**Short-chain and medium-chain fatty acids in serum of male and female C57BL/6 mice gavaged with mixed microplastics**

Male and female C57BL/6 mice were given 5 µm particles of a mixed microplastic (polystyrene, polyethylene and the biodegradable polymer poly(lactic-co-glycolic acid)) by oral gavage twice a week for four weeks, at 2 or 4 mg per week, while controls received water. Serum from cardiac blood was then analysed by targeted GC-MS for short-chain and branched or medium-chain fatty acids, together with succinate. Short-chain fatty acids such as propionate and butyrate come largely from bacterial fermentation in the gut, so serum levels partly reflect the gut microbiome.

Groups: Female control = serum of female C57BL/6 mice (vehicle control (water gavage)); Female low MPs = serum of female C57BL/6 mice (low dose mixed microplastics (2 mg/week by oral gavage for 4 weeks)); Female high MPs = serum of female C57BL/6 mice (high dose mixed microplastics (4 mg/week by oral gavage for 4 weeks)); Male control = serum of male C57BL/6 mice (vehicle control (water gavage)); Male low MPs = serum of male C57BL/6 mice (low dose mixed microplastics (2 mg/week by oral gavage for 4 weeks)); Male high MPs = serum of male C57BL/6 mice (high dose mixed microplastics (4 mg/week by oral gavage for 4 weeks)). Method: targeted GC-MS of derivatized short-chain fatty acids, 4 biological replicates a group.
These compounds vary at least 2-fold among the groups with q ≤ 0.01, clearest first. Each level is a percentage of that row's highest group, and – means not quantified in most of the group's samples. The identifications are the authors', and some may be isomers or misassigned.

| compound | Female control | Female low MPs | Female high MPs | Male control | Male low MPs | Male high MPs |
| --- | --- | --- | --- | --- | --- | --- |
| Succinic acid | 40 | 100 | 21 | 38 | 30 | 45 |
| 2-Methylhexanoic acid | 100 | 53 | 45 | 96 | 52 | 98 |
| Propionic acid | 56 | 66 | 100 | 54 | 81 | 48 |
| Heptanoic acid | 100 | 64 | 43 | 100 | 37 | 84 |
| Capric acid | 84 | 63 | 36 | 100 | 43 | 89 |
| 4-Methylpentanoic acid | 92 | 72 | 50 | 70 | 58 | 100 |

In females, heptanoic, capric and 2-methylhexanoic acids fall stepwise from control to low to high dose. In males the same acids are lowest at the low dose and near control levels at the high dose. Propionic acid is highest in high-dose females and low-dose males, while succinic acid peaks sharply in low-dose females.